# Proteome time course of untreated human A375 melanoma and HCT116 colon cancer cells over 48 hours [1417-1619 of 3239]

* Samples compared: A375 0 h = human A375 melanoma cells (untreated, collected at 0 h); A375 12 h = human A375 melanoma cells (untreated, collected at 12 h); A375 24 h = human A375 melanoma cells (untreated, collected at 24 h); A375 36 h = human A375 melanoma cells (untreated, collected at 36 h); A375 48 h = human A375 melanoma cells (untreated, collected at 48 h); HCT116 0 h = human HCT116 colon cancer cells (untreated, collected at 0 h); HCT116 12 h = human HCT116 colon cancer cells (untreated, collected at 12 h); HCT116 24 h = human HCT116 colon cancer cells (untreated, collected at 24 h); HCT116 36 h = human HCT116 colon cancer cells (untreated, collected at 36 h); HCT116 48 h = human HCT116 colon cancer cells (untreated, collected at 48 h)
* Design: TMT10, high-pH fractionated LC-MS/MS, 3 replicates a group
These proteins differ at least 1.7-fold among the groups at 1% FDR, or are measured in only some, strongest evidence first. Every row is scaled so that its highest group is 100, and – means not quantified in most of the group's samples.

Gene,A375 0 h,A375 12 h,A375 24 h,A375 36 h,A375 48 h,HCT116 0 h,HCT116 12 h,HCT116 24 h,HCT116 36 h,HCT116 48 h
LMF1,43,47,73,89,100,14,34,34,36,44
ZDHHC7,44,49,65,59,57,62,83,95,100,97
POR,46,47,51,49,51,72,85,98,85,100
PHC2,80,83,93,95,100,55,53,58,59,58
SNAPC1,100,76,62,54,42,57,51,48,44,38
FBXO9,50,57,56,53,53,85,90,100,97,96
HYAL2,49,46,46,45,49,97,92,91,100,97
CNPY2,69,67,75,82,100,49,51,43,49,53
HDDC2,51,53,54,56,59,90,96,100,99,92
SLC19A1,65,60,59,49,49,97,100,94,95,87
GNAI3,64,68,67,59,50,83,90,100,99,94
PRKRA,67,58,56,59,67,94,92,93,97,100
RGL3,39,41,43,53,66,72,70,70,88,100
H1-0,38,49,57,65,78,55,67,81,92,100
CDC42SE2,34,43,47,43,42,59,82,99,99,100
MT-CO2,62,56,56,69,99,87,79,77,85,100
BROX,74,79,93,94,100,45,46,49,53,55
CASP6,49,48,50,55,56,79,75,87,96,100
ZFYVE19,72,79,84,90,100,48,48,56,54,58
LYST,95,82,71,89,100,80,52,42,43,44
POFUT1,89,87,90,93,100,49,51,44,45,45
VDAC3,49,55,64,59,63,71,81,97,86,100
ATG2B,63,67,76,87,100,46,44,46,48,45
MYO10,48,47,44,42,44,80,92,95,98,100
SEC14L2,75,77,91,90,100,51,56,55,56,60
UIMC1,99,100,100,94,94,57,60,59,56,58
MOV10,54,56,64,70,76,73,75,80,89,100
THYN1,73,76,84,90,100,51,50,53,57,62
MINDY1,54,72,87,97,100,32,30,32,31,35
APPL2,87,85,92,91,100,58,49,47,55,57
LENG9,58,56,80,80,100,37,34,35,33,36
B4GALT1,85,78,67,60,55,100,98,92,91,87
CPT2,61,62,73,80,100,52,52,56,57,61
GLYR1,82,87,96,95,100,58,56,57,60,60
WDR35,82,87,100,99,99,59,59,56,59,57
NXPH4,25,27,24,24,25,66,73,87,100,97
SLC25A10,48,54,62,65,73,68,77,87,93,100
TRMT5,59,56,53,53,58,100,96,99,95,86
APOL2,90,99,100,88,76,46,42,41,46,46
SLU7,83,92,100,87,83,54,59,64,60,55
MMP15,56,44,37,38,40,87,88,85,100,99
CALR,65,77,65,100,63,49,42,54,52,62
MCM5,69,68,66,60,57,94,97,99,100,95
FAM234A,59,61,70,82,100,44,47,47,45,50
BRD4,90,92,100,99,100,54,49,52,53,55
PRKCZ,46,48,58,62,64,74,84,90,95,100
RAD54B,88,82,67,56,47,96,100,95,94,85
HLA-DQB1,73,70,86,92,100,42,38,31,30,32
RPS10,77,91,35,100,29,91,35,78,27,65
NCEH1,59,59,57,54,58,94,99,100,95,86
CCNA2,84,63,43,37,35,100,81,58,54,47
RAP1GAP2,36,37,45,44,52,82,95,90,94,100
PJA2,78,93,100,99,97,37,41,41,51,47
TGIF1,49,46,53,52,54,74,84,97,98,100
ACSF3,46,46,53,58,71,78,85,87,94,100
ZNF512,47,45,45,45,52,90,100,94,96,95
POMK,71,60,51,50,56,100,94,89,87,82
SUDS3,55,73,94,85,100,47,59,72,76,83
MTO1,55,57,49,44,53,100,98,94,88,82
TBL1X,81,91,96,100,92,51,49,47,48,45
IRS1,36,39,37,37,38,59,80,90,94,100
CORO2A,100,67,34,38,38,95,70,29,34,36
SQSTM1,100,90,72,57,44,79,79,75,79,68
MINDY4,100,96,93,89,93,70,61,57,56,52
USP48,57,60,66,67,72,79,86,99,100,100
PPP2R3A,100,99,97,87,84,57,58,49,51,55
PIK3R1,76,81,93,93,100,47,47,53,57,58
MRPS21,49,61,70,73,87,64,79,91,95,100
MAPRE3,72,81,94,93,100,46,47,49,54,54
UGT8,70,59,56,51,52,100,99,98,99,99
EGR1,29,41,63,69,100,62,50,42,51,78
PDIA6,67,72,83,87,100,45,47,53,56,61
UBA2,85,96,90,100,88,52,56,59,58,58
DPM1,74,81,90,100,93,51,51,52,54,54
RBM15B,73,81,94,96,100,53,52,54,55,53
ANXA2/ANXA2P2,37,39,42,38,37,70,59,100,54,79
UFC1,99,100,99,95,85,60,55,60,60,59
SULT1A1/SULT1A2,21,19,19,20,20,57,55,59,70,100
EIF5B,57,62,65,66,66,87,96,100,98,92
CNN3,78,84,100,81,71,50,59,64,62,60
DNAJC9,57,55,53,49,46,92,96,100,97,87
HNRNPUL2,75,85,86,100,94,45,49,53,53,55
DIDO1,94,95,100,99,99,59,56,59,61,64
CNN2,56,54,54,51,43,94,91,100,84,83
FMNL1,39,46,53,53,59,70,89,97,100,91
LYSMD2,100,87,56,55,48,82,75,57,59,56
ETV4,92,91,95,95,100,52,50,45,49,50
NUDT9,53,58,66,64,67,76,88,98,100,99
TWSG1,79,64,42,39,31,100,92,69,79,76
NCL,45,48,46,49,41,86,56,100,57,76
FBXW9,52,58,67,76,100,46,44,45,46,49
HPS3,60,54,50,49,49,97,91,88,96,100
COL9A3,100,82,81,86,80,38,44,15,17,19
FMN1,94,88,89,90,100,48,35,32,31,39
RBBP9,84,88,89,95,100,55,55,49,58,61
ZWILCH,94,95,100,89,84,51,53,54,53,52
BACE2,95,95,100,95,86,45,56,53,56,55
ACSL3,59,62,83,94,100,40,40,44,48,51
NEK9,53,52,48,54,67,94,85,90,97,100
MICAL3,82,78,87,90,100,59,56,52,52,50
NBN,98,95,95,90,100,60,54,55,55,52
MGME1,63,61,52,56,58,99,97,100,97,94
GCLC,57,57,60,60,66,100,100,99,97,92
AMFR,53,55,57,59,58,84,84,93,100,93
CEP152,100,95,77,76,67,56,53,48,48,50
ZNF195,45,47,46,45,45,92,100,99,96,99
NUBP1,99,100,100,95,92,61,61,57,62,66
SLC16A7,93,99,97,100,98,39,43,52,51,51
MTERF3,56,54,48,45,44,87,100,93,92,86
MTCL2,98,99,100,96,93,62,57,57,58,59
CD320,80,72,61,55,50,97,100,84,80,65
TMEM115,93,93,100,91,83,44,41,51,50,48
DCAF11,51,54,57,55,56,69,81,82,90,100
TEAD3,29,29,36,32,35,53,78,98,93,100
HIP1R,53,52,56,57,59,87,100,98,98,96
PGLYRP2,85,65,47,38,39,100,89,55,49,49
CD44,100,87,63,72,62,51,55,57,60,66
ERCC5,78,87,89,93,100,47,46,49,52,54
SLF1,100,93,74,63,53,60,58,55,54,45
ZFYVE21,42,43,47,42,48,86,100,92,94,94
MALT1,64,61,56,53,50,91,100,99,97,85
CTU2,69,58,40,40,39,100,83,77,76,71
RRP12,100,96,98,91,89,71,67,65,62,58
ZFAND1,66,50,38,38,41,100,83,70,67,66
SLC43A3,81,91,100,81,81,41,40,47,44,48
YIF1B,100,81,48,51,50,80,61,46,49,44
PTPRJ,81,89,100,99,94,58,52,49,52,55
NARF,61,57,52,51,40,85,87,89,94,100
ODAD2,44,38,42,33,37,82,100,96,96,99
C19orf53,73,100,39,77,37,40,44,43,44,40
DIS3L2,55,55,62,66,69,85,87,93,97,100
DCAF13,77,73,66,59,51,100,95,100,93,78
ZFP36L1,66,55,50,51,48,100,83,58,54,47
FECH,49,58,57,62,66,74,78,82,91,100
ATG13,83,93,100,100,97,53,51,55,57,56
FHL2,74,65,58,52,51,100,91,88,74,64
ARFGAP3,68,68,78,82,100,49,48,54,59,66
CDC7,66,57,52,47,52,100,96,85,86,73
RFXAP,69,72,90,92,100,43,40,41,42,49
SEMA4C,96,100,95,92,93,50,54,49,48,51
ALKBH8,51,60,67,53,47,51,91,100,96,83
RUFY2,77,81,91,90,100,54,55,58,60,58
SEPTIN10,62,58,58,58,61,92,99,100,99,98
TM9SF3,87,91,100,96,93,54,57,56,57,58
RNF138,61,59,57,49,45,100,99,92,84,81
OAF,79,87,100,87,70,57,39,34,34,41
NT5C2,48,47,54,52,53,79,77,88,97,100
GPD1,51,44,46,43,39,93,100,97,82,93
ATP5PO,47,55,69,70,76,60,75,100,82,100
ARHGEF10,62,54,44,41,42,100,83,75,75,76
UBXN1,100,90,90,94,94,62,53,48,52,47
GOLGA4,71,74,83,89,100,60,62,59,58,57
SFMBT1,100,45,8,13,9,94,26,11,17,13
MARVELD3,29,32,38,35,31,64,87,78,86,100
NBEA,64,54,69,75,100,48,41,39,46,48
KIF20B,100,85,70,60,54,73,72,67,63,57
MIEN1,59,49,100,70,91,45,41,52,42,62
DAP,57,67,81,88,100,43,45,47,46,52
TRHDE,100,91,83,80,80,52,44,43,37,37
AMD1,91,83,66,52,40,100,87,82,76,59
C2CD2L,85,87,89,94,100,52,54,58,57,56
DHCR24,55,58,62,57,48,76,83,95,91,100
UNC13D,56,53,49,51,45,100,95,99,87,92
RRAS,54,55,60,61,71,86,89,95,96,100
CTTN,72,78,93,100,96,52,60,68,67,67
NT5E,64,54,53,65,89,100,95,95,82,68
PSMD2,53,58,61,59,52,80,72,100,74,87
RPS6,62,100,36,97,31,75,38,95,35,61
NUDT16L1,91,72,61,57,51,100,81,74,77,75
KNL1,100,89,72,63,54,90,85,82,79,68
CTDSPL,65,72,56,43,42,89,97,100,99,95
TYMS,94,100,77,63,46,58,62,66,67,57
GMIP,59,65,80,89,100,50,53,56,59,62
LGALSL,54,50,40,45,52,100,99,82,90,84
DHX32,63,61,59,55,53,100,97,94,99,100
CYB5R2,61,58,57,54,53,84,90,87,91,100
SENP1,88,93,93,92,100,56,58,65,65,59
HSPB1,28,30,32,34,35,74,43,85,72,100
SSX2IP,62,59,55,57,47,99,100,90,95,86
F8A1,77,80,82,91,100,46,44,47,43,44
ATP13A2,68,25,11,15,15,100,42,8,9,10
ADI1,67,81,100,95,88,39,42,51,56,57
EDEM1,84,84,97,100,97,49,50,45,40,42
AMOT,77,87,89,98,100,61,49,43,46,51
PLEKHA2,43,42,41,44,46,61,70,62,82,100
TMEM192,58,61,80,85,100,46,51,60,61,64
ORC4,60,56,56,50,48,88,94,98,100,97
SLC1A5,67,64,61,54,50,87,97,100,90,73
SLC25A21,35,42,37,43,50,68,78,84,85,100
CD151,51,54,50,51,51,85,97,100,93,92
ITGB1,53,52,55,56,60,90,89,100,88,86
SEC22B,71,74,85,91,100,52,56,61,61,66
TUT1,100,91,82,69,59,60,58,54,49,46
VPS45,77,81,93,92,100,56,56,59,60,57
PCDHB2,90,100,88,85,74,44,42,32,35,30
PITPNC1,65,69,74,81,100,49,47,45,43,43
LRIF1,65,67,64,56,53,85,96,100,98,96
ADAM15,65,57,52,50,51,93,96,97,100,89
RASAL2,100,83,74,68,63,69,63,60,59,56
HMGB2,38,43,45,43,47,72,81,100,79,98
XRCC5,52,52,54,58,47,82,57,100,54,82
GIGYF1,75,77,90,92,100,43,49,48,45,49
IARS1,57,60,72,75,84,80,89,100,99,92